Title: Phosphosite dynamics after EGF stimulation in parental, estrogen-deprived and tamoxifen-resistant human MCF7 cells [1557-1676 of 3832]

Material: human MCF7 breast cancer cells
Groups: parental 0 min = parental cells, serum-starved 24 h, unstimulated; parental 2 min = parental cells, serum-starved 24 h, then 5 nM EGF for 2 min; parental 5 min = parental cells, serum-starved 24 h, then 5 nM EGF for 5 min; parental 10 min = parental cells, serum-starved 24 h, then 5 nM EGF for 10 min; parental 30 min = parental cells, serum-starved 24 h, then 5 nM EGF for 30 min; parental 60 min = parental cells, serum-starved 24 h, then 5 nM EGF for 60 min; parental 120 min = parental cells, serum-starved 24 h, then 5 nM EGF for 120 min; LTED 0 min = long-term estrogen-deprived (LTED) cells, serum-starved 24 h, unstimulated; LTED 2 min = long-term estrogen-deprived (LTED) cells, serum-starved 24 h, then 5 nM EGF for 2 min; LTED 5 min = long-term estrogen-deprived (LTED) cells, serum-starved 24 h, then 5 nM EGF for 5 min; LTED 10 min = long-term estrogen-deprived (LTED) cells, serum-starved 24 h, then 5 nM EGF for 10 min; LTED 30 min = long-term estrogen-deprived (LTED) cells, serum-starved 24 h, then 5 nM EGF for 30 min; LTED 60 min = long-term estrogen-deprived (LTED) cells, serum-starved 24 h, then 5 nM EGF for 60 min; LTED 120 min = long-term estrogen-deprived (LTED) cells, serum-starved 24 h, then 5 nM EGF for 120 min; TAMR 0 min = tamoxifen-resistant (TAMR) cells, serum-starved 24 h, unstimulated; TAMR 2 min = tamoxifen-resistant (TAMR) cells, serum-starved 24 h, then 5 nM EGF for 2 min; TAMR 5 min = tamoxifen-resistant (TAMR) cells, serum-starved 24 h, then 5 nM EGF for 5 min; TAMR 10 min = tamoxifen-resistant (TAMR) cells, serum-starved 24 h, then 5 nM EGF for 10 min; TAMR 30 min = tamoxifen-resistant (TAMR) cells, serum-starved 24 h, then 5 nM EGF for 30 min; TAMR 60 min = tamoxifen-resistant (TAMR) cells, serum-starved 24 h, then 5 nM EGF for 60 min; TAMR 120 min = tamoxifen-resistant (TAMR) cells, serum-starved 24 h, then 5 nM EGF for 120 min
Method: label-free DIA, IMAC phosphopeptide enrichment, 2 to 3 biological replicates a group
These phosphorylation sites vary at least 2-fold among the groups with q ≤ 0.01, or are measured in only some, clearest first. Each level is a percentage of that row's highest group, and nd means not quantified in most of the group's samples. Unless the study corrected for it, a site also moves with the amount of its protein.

gene	site	accession	protein	parental 0 min	parental 2 min	parental 5 min	parental 10 min	parental 30 min	parental 60 min	parental 120 min	LTED 0 min	LTED 2 min	LTED 5 min	LTED 10 min	LTED 30 min	LTED 60 min	LTED 120 min	TAMR 0 min	TAMR 2 min	TAMR 5 min	TAMR 10 min	TAMR 30 min	TAMR 60 min	TAMR 120 min
PUM2	S136	Q8TB72	Pumilio homolog 2	100	84	74	78	83	88	89	55	56	55	56	52	51	58	32	29	29	31	28	29	30
TBC1D10B	S22	Q4KMP7	TBC1 domain family member 10B	96	96	90	89	100	95	92	57	62	72	56	59	56	61	36	28	21	23	26	31	31
AMOTL2	S759	Q9Y2J4	Angiomotin-like protein 2	99	93	78	70	62	87	86	100	99	74	65	82	95	100	nd	nd	nd	nd	10	15	nd
NEO1	S1194	Q92859	Neogenin	4	14	nd	14	nd	nd	nd	78	100	98	93	88	45	32	29	95	24	42	37	16	50
RAB7A	S72	P51149	Ras-related protein Rab-7a	21	33	41	33	28	34	25	70	89	100	88	77	99	89	52	61	60	54	52	55	50
HMGN1	S7	P05114	Non-histone chromosomal protein HMG-14	9	9	15	27	11	17	25	34	20	64	62	79	100	35	16	39	57	37	90	25	13
SKA3	S155	Q8IX90	Spindle and kinetochore-associated protein 3	50	49	64	86	75	77	66	66	55	78	86	87	94	100	6	5	50	48	45	33	5
C15orf40	S116	Q8WUR7	UPF0235 protein C15orf40	46	44	30	33	32	35	34	99	95	84	89	81	99	100	43	52	54	36	44	51	41
CDV3	S8	Q9UKY7	Protein CDV3 homolog	62	100	84	77	59	46	67	70	94	85	59	64	56	82	26	10	13	27	19	16	20
DTNB	T468	O60941	Dystrobrevin beta	91	73	77	77	80	95	100	23	23	48	10	20	nd	6	nd	nd	nd	nd	nd	nd	nd
ANKRD34A	S247	Q69YU3	Ankyrin repeat domain-containing protein 34A	54	34	35	37	50	59	49	33	22	22	16	17	30	25	90	98	100	70	59	34	48
SEC22B	S137	O75396	Vesicle-trafficking protein SEC22b	23	14	17	22	18	24	24	37	35	38	43	33	33	33	57	100	88	91	62	53	62
CLMN	S526	Q96JQ2	Calmin	nd	nd	nd	nd	nd	nd	nd	89	81	65	45	75	100	55	17	39	58	22	32	44	38
TRIM3	S7	O75382	Tripartite motif-containing protein 3	93	100	90	89	95	91	91	59	53	55	54	56	54	58	47	36	38	40	42	45	42
WDR55	S14	Q9H6Y2	WD repeat-containing protein 55	70	76	70	70	76	68	76	43	41	40	38	39	34	44	100	86	85	88	88	88	93
ZC3HAV1	S335	Q7Z2W4	Zinc finger CCCH-type antiviral protein 1	93	69	61	70	84	100	97	74	73	32	58	56	72	76	46	11	nd	34	40	43	47
HSPB1	S98	P04792	Heat shock protein beta-1	19	20	23	18	26	16	23	86	76	62	66	64	83	100	49	74	57	40	82	53	91
SLCO4A1	S43	Q96BD0	Solute carrier organic anion transporter family member 4A1	nd	nd	nd	nd	nd	8	nd	24	29	23	nd	23	27	14	41	100	78	36	29	28	26
KSR1	S569	Q8IVT5	Kinase suppressor of Ras 1	100	89	93	86	91	87	100	35	30	31	28	27	31	31	51	39	42	49	45	46	55
AFDN	S1501	P55196	Afadin	87	67	69	74	94	88	91	77	72	36	60	76	61	100	51	17	nd	20	41	41	39
PTMS	S5	P20962	Parathymosin	21	21	22	24	22	20	21	20	23	23	20	23	18	19	100	63	72	51	61	54	59
ZNF516	S116	Q92618	Zinc finger protein 516	100	91	95	nd	58	97	93	nd	nd	13	12	8	nd	8	nd	nd	nd	nd	nd	nd	nd
AFF1	T697	P51825	AF4/FMR2 family member 1	77	100	77	69	56	82	72	48	48	45	44	56	42	43	14	26	17	16	15	13	15
PLCH1	S1494	Q4KWH8	1-phosphatidylinositol 4,5-bisphosphate phosphodiesterase eta-1	41	41	40	38	38	44	44	98	80	87	86	99	100	99	76	59	66	70	84	76	94
TPD52L1	S149	Q16890	Tumor protein D53	86	100	76	77	68	81	86	27	25	29	33	19	42	29	22	20	18	8	18	11	14
RBL1	S749	P28749	Retinoblastoma-like protein 1	93	90	90	94	100	94	99	52	53	54	57	56	57	65	22	19	20	26	22	15	14
DTX3L	S202	Q8TDB6	E3 ubiquitin-protein ligase DTX3L	35	40	42	56	52	42	28	nd	nd	nd	nd	nd	nd	7	29	87	75	76	100	nd	87
C1QBP	S87	Q07021	Complement component 1 Q subcomponent-binding protein, mitochondrial	48	47	39	42	47	46	42	21	26	20	24	21	22	25	93	87	77	74	77	100	71
SUB1	S118	P53999	Activated RNA polymerase II transcriptional coactivator p15	43	45	44	41	45	42	45	49	50	46	46	44	51	51	98	77	80	89	86	97	100
NRIP1	S564	P48552	Nuclear receptor-interacting protein 1	100	89	76	87	81	82	94	23	8	14	11	23	22	17	nd	nd	nd	nd	nd	nd	nd
NELFE	S131	P18615	Negative elongation factor E	14	21	27	26	13	16	18	46	44	89	95	61	48	46	27	75	100	79	52	37	29
TRIM33	S1119	Q9UPN9	E3 ubiquitin-protein ligase TRIM33	18	30	41	78	65	41	33	20	31	33	53	75	56	43	38	55	90	100	98	91	57
EHBP1L1	S310	Q8N3D4	EH domain-binding protein 1-like protein 1	52	44	73	68	49	35	48	53	89	100	77	74	72	62	16	24	38	36	31	24	25
MEAK7	S446	Q6P9B6	MTOR-associated protein MEAK7	16	20	23	29	21	14	16	42	35	70	65	100	48	34	28	67	75	54	62	41	31
SEC24B	S1224	O95487	Protein transport protein Sec24B	84	92	88	88	95	95	100	28	35	29	29	31	29	34	72	66	63	72	75	79	86
EMD	S171	P50402	Emerin	17	22	25	26	21	20	25	75	84	93	88	89	72	100	54	71	61	45	44	39	35
TASOR	S673	Q9UK61	Protein TASOR	nd	nd	nd	8	nd	nd	nd	nd	nd	80	96	nd	nd	nd	nd	45	81	100	33	9	nd
MTOR	S1276	P42345	Serine/threonine-protein kinase mTOR	20	nd	24	17	9	15	19	77	67	62	65	59	55	67	75	94	100	83	99	83	85
RNF214	S47	Q8ND24	RING finger protein 214	100	81	83	80	72	90	75	44	40	44	37	36	43	48	31	29	16	15	13	12	16
AHNAK	S4386	Q09666	Neuroblast differentiation-associated protein AHNAK	25	23	26	15	25	38	32	100	92	71	68	81	100	63	14	nd	nd	nd	nd	8	nd
USP54	S1164	Q70EL1	Ubiquitin carboxyl-terminal hydrolase 54	80	68	70	69	75	73	63	91	100	80	nd	nd	11	84	nd	nd	nd	30	nd	nd	nd
ATP1A1	S47	P05023	Sodium/potassium-transporting ATPase subunit alpha-1	19	17	16	12	nd	24	27	47	31	48	50	48	34	45	81	76	84	92	98	98	100
PRKAR1B	S3	P31321	cAMP-dependent protein kinase type I-beta regulatory subunit	66	64	57	57	58	50	54	94	100	87	92	87	94	99	24	20	27	25	24	25	26
WASHC2A	S352	Q641Q2	WASH complex subunit 2A	38	40	61	94	73	60	41	44	46	41	83	100	98	72	12	16	95	98	98	74	50
EPB41L2	S87	O43491	Band 4.1-like protein 2	nd	nd	nd	nd	nd	nd	nd	100	71	85	nd	nd	73	55	nd	37	21	6	nd	nd	nd
MGRN1	S337	O60291	E3 ubiquitin-protein ligase MGRN1	35	18	31	42	58	36	29	45	37	63	46	100	79	68	nd	5	22	11	21	8	nd
EPB41L2	S58	O43491	Band 4.1-like protein 2	nd	nd	nd	nd	nd	nd	nd	nd	nd	2	nd	nd	nd	100	nd	nd	nd	nd	nd	nd	nd
KRT18	Y13	P05783	Keratin, type I cytoskeletal 18	100	89	80	78	83	90	84	19	nd	nd	nd	17	nd	nd	nd	nd	nd	nd	nd	nd	nd
ZNF384	S234	Q8TF68	Zinc finger protein 384	nd	nd	nd	14	16	24	27	12	nd	13	21	20	38	47	32	36	47	44	59	62	100
MYH14	S1969	Q7Z406	Myosin-14	100	67	63	44	52	59	80	21	16	17	14	13	9	13	40	33	25	36	31	30	41
REPS1	S143	Q96D71	RalBP1-associated Eps domain-containing protein 1	18	16	35	41	17	16	15	23	24	51	78	43	31	23	23	58	98	100	58	37	27
ZNF335	S418	Q9H4Z2	Zinc finger protein 335	nd	26	nd	18	nd	nd	27	17	nd	nd	11	nd	nd	nd	81	99	90	100	84	84	81
IRF2BPL	S334	Q9H1B7	Probable E3 ubiquitin-protein ligase IRF2BPL	25	25	29	47	28	21	15	16	23	20	50	41	20	37	12	43	78	79	100	64	29
ZBTB21	S714	Q9ULJ3	Zinc finger and BTB domain-containing protein 21	26	28	34	51	44	42	36	29	36	49	57	70	58	43	41	49	95	91	97	100	57
TCEAL4	S13	Q96EI5	Transcription elongation factor A protein-like 4	19	28	45	53	12	15	32	25	84	100	57	24	28	37	33	22	37	91	23	7	13
FAM83H	S974	Q6ZRV2	Protein FAM83H	17	14	30	27	44	20	nd	18	nd	nd	100	55	46	39	nd	9	28	10	15	20	5
GRIP1	S43	Q9Y3R0	Glutamate receptor-interacting protein 1	95	83	65	83	80	74	87	42	31	41	30	34	34	36	94	82	83	85	80	96	100
NOM1	T287	Q5C9Z4	Nucleolar MIF4G domain-containing protein 1	64	88	85	78	77	64	100	16	16	21	17	17	10	13	78	88	56	80	49	74	83
ABI2	S227	Q9NYB9	Abl interactor 2	99	100	86	86	76	89	92	81	77	72	59	73	78	51	24	15	21	26	26	24	31
CTNND1	S320	O60716	Catenin delta-1	66	48	100	85	77	62	61	24	13	30	46	22	17	34	10	27	27	18	8	nd	nd
TFG	S164 and/or S166	Q92734	Protein TFG	40	38	37	37	48	37	43	29	28	30	23	28	23	28	100	57	63	74	72	79	87
MPZL1	Y263	O95297	Myelin protein zero-like protein 1	77	91	100	90	96	73	74	25	40	54	76	63	43	35	31	50	78	38	64	35	29
PLEKHA7	S485	Q6IQ23	Pleckstrin homology domain-containing family A member 7	40	nd	nd	6	39	nd	40	100	94	55	53	50	72	89	41	35	nd	nd	nd	34	46
ZNF704	Y308	Q6ZNC4	Zinc finger protein 704	11	15	15	nd	42	nd	11	nd	72	88	nd	100	98	nd	60	nd	nd	66	79	91	nd
NF1	T2534	P21359	Neurofibromin	nd	91	86	77	87	100	nd	99	82	77	79	79	80	83	nd	nd	34	23	nd	14	40
TRIM32	S335 and/or S339	Q13049	E3 ubiquitin-protein ligase TRIM32	40	62	45	38	42	48	51	79	77	75	93	77	96	100	20	14	12	nd	11	16	17
TCF12	S67	Q99081	Transcription factor 12	10	nd	nd	nd	nd	5	nd	38	nd	90	100	74	39	31	nd	12	nd	nd	nd	nd	nd
TAB1	S7	Q15750	TGF-beta-activated kinase 1 and MAP3K7-binding protein 1	21	30	40	25	26	23	21	63	81	88	88	82	77	57	40	58	100	66	62	47	43
CDKN2AIP	S131	Q9NXV6	CDKN2A-interacting protein	nd	nd	nd	18	nd	nd	nd	nd	nd	nd	nd	nd	7	nd	nd	50	62	28	100	88	nd
KIAA1217	S1568	Q5T5P2	Sickle tail protein homolog	44	31	55	65	50	57	49	25	31	43	44	41	27	29	61	58	85	91	100	97	88
HPS5	S563	Q9UPZ3	BLOC-2 complex member HPS5	69	66	54	nd	59	57	50	100	78	86	93	87	88	95	nd	nd	18	18	23	nd	22
EEIG2	S276	Q5T8I3	EEIG family member 2	27	100	14	16	15	21	73	nd	55	5	70	19	3	5	nd	nd	nd	nd	nd	nd	nd
BASP1	S164	P80723	Brain acid soluble protein 1	nd	nd	nd	nd	nd	nd	nd	98	79	78	52	100	76	69	23	15	10	16	13	nd	12
ANKRD11	S1792	Q6UB99	Ankyrin repeat domain-containing protein 11	14	14	23	48	23	nd	nd	nd	nd	nd	29	nd	nd	nd	65	67	100	57	45	41	34
POLR1F	S328	Q3B726	DNA-directed RNA polymerase I subunit RPA43	55	57	38	29	38	32	42	100	86	72	73	36	48	74	29	17	11	17	12	15	9
USP5	T623	P45974	Ubiquitin carboxyl-terminal hydrolase 5	17	13	12	18	nd	6	nd	nd	nd	nd	10	nd	nd	nd	44	52	61	82	100	84	55
SLAIN2	S418	Q9P270	SLAIN motif-containing protein 2	96	87	83	70	71	82	100	43	33	39	28	36	33	37	40	33	40	39	34	33	49
JMJD1C	S617	Q15652	Probable JmjC domain-containing histone demethylation protein 2C	73	98	48	77	100	74	91	12	17	19	nd	nd	14	nd	nd	nd	nd	nd	nd	nd	nd
DOCK7	S1438	Q96N67	Dedicator of cytokinesis protein 7	81	100	76	80	95	77	80	52	56	43	43	50	47	62	42	16	17	34	47	54	56
NFIL3	S301	Q16649	Nuclear factor interleukin-3-regulated protein	21	19	22	32	23	19	21	43	58	61	59	100	81	90	32	25	34	32	33	41	32
SCRIB	S35	Q14160	Protein scribble homolog	11	15	18	16	19	17	16	96	76	78	69	100	92	91	64	96	100	57	69	61	61
MYBBP1A	S1303	Q9BQG0	Myb-binding protein 1A	nd	54	6	15	16	24	39	60	72	54	64	41	58	65	69	79	81	100	63	83	62
BASP1	T196	P80723	Brain acid soluble protein 1	nd	5	nd	nd	nd	nd	nd	60	92	65	98	91	100	75	nd	nd	nd	nd	nd	4	nd
RIF1	S1422	Q5UIP0	Telomere-associated protein RIF1	25	28	37	38	30	26	33	21	22	64	60	35	24	23	20	49	100	80	42	27	25
GPSM2	T486	P81274	G-protein-signaling modulator 2	nd	85	nd	nd	nd	100	nd	nd	nd	nd	43	nd	64	nd	7	18	12	9	7	9	7
ZFYVE16	S896	Q7Z3T8	Zinc finger FYVE domain-containing protein 16	nd	nd	54	45	9	10	nd	25	25	100	89	65	66	27	20	62	85	77	61	39	38
ZNF106	S1370	Q9H2Y7	Zinc finger protein 106	80	97	84	61	94	79	100	29	32	29	27	24	28	31	28	24	25	23	21	24	21
UBE2O	S399	Q9C0C9	(E3-independent) E2 ubiquitin-conjugating enzyme	nd	nd	10	nd	nd	nd	nd	nd	nd	9	6	nd	nd	nd	16	100	66	32	14	13	13
DBF4	S381	Q9UBU7	Protein DBF4 homolog A	45	26	41	44	44	49	52	92	88	95	87	91	92	100	71	57	41	51	51	56	60
WDCP	S690	Q9H6R7	WD repeat and coiled-coil-containing protein	57	50	61	97	88	93	75	25	38	63	100	98	89	75	34	21	35	64	73	82	50
GPKOW	S35	Q92917	G-patch domain and KOW motifs-containing protein	9	nd	nd	35	68	27	21	7	13	16	32	48	64	30	nd	26	40	23	100	96	36
KDM2B	S795	Q8NHM5	Lysine-specific demethylase 2B	nd	nd	nd	nd	nd	nd	8	11	nd	22	24	35	23	nd	nd	30	56	41	100	49	30
SEPTIN9	S30	Q9UHD8	Septin-9	87	64	45	71	67	66	73	100	70	66	34	60	44	41	38	50	37	18	14	16	20
FAM91A1	S332	Q658Y4	Protein FAM91A1	64	99	100	38	46	30	45	28	30	38	nd	14	12	16	52	73	47	52	29	nd	32
CEP131	S731	Q9UPN4	Centrosomal protein of 131 kDa	nd	nd	12	8	nd	nd	nd	nd	nd	nd	nd	nd	nd	nd	8	85	100	47	14	nd	11
C9orf40	S69	Q8IXQ3	Uncharacterized protein C9orf40	100	65	72	87	81	81	92	54	50	33	51	26	47	52	nd	9	6	nd	11	15	14
MAP2K4	S90	P45985	Dual specificity mitogen-activated protein kinase kinase 4	38	44	42	35	37	35	30	43	44	34	46	31	42	35	99	97	88	90	100	96	94
PPFIA3	S17	O75145	Liprin-alpha-3	33	33	38	30	31	33	34	45	41	51	37	44	37	35	75	100	90	87	90	75	79
CDK16	S153	Q00536	Cyclin-dependent kinase 16	41	43	46	45	44	40	39	66	72	69	71	71	71	73	97	100	69	99	90	96	99
CENPN	S226	Q96H22	Centromere protein N	60	45	42	47	41	36	45	100	89	82	57	91	76	71	28	35	28	27	27	20	30
METTL3	S43	Q86U44	N(6)-adenosine-methyltransferase catalytic subunit METTL3	34	43	41	100	32	24	33	15	20	52	71	36	12	8	30	30	63	61	26	31	15
PLEKHA6	S197	Q9Y2H5	Pleckstrin homology domain-containing family A member 6	75	67	100	82	69	78	76	24	19	22	24	23	13	19	22	20	15	14	20	nd	18
CTDSPL2	S104	Q05D32	CTD small phosphatase-like protein 2	33	35	49	74	44	39	40	38	38	66	100	66	77	53	44	63	91	86	68	63	49
SCRIB	S1378	Q14160	Protein scribble homolog	19	27	27	21	25	21	18	46	66	74	55	56	58	62	62	100	88	70	63	60	54
NCKAP5L	S767	Q9HCH0	Nck-associated protein 5-like	17	22	46	44	19	12	18	22	39	84	100	62	40	20	nd	12	21	34	18	nd	nd
WASHC2A	S663	Q641Q2	WASH complex subunit 2A	nd	nd	24	36	20	nd	16	nd	nd	20	29	nd	22	16	nd	33	57	76	100	44	28
HSPD1	S70	P10809	60 kDa heat shock protein, mitochondrial	33	33	34	38	39	36	37	36	34	34	34	37	34	35	71	100	76	79	79	84	84
PKP3	S314	Q9Y446	Plakophilin-3	36	32	32	33	23	20	16	13	7	6	nd	5	5	3	28	97	100	25	15	12	17
MAF1	S75	Q9H063	Repressor of RNA polymerase III transcription MAF1 homolog	45	63	95	100	68	63	54	39	36	70	87	81	69	51	20	37	72	39	47	35	32
SPTBN2	S2171	O15020	Spectrin beta chain, non-erythrocytic 2	66	100	91	70	82	82	63	21	16	20	18	21	16	15	66	65	50	35	46	44	28
APRT	S15	P07741	Adenine phosphoribosyltransferase	41	38	35	34	35	37	40	58	51	45	53	51	54	54	100	81	86	83	91	93	94
POLE3	T63	Q9NRF9	DNA polymerase epsilon subunit 3	nd	32	15	nd	26	24	19	86	100	96	90	71	92	94	63	80	78	84	77	92	84
GIPC1	S232	O14908	PDZ domain-containing protein GIPC1	54	62	58	63	61	59	57	85	78	100	99	96	97	85	11	55	75	44	45	10	41
AR	S96	P10275	Androgen receptor	49	23	25	36	24	39	29	68	100	63	65	74	81	40	26	25	26	15	18	6	21
HR	S833	O43593	Lysine-specific demethylase hairless	100	98	88	37	44	98	73	nd	nd	nd	13	8	nd	11	nd	nd	nd	nd	nd	nd	nd
IQGAP1	S1443	P46940	Ras GTPase-activating-like protein IQGAP1	nd	nd	nd	nd	nd	nd	nd	nd	nd	nd	nd	nd	nd	nd	15	50	100	6	4	7	6
KIF21A	S853	Q7Z4S6	Kinesin-like protein KIF21A	6	13	52	nd	nd	nd	nd	nd	nd	nd	36	nd	17	nd	nd	55	100	68	49	35	23
RTEL1	S779	Q9NZ71	Regulator of telomere elongation helicase 1	30	37	87	100	39	50	71	13	nd	45	40	22	nd	16	nd	nd	61	45	19	nd	nd
NOP56	S569	O00567	Nucleolar protein 56	27	29	28	20	28	27	22	31	29	30	22	22	21	24	84	100	64	75	70	74	63
PLEC	S4613	Q15149	Plectin	100	83	62	92	55	63	86	53	67	76	39	28	25	42	31	15	15	19	13	20	28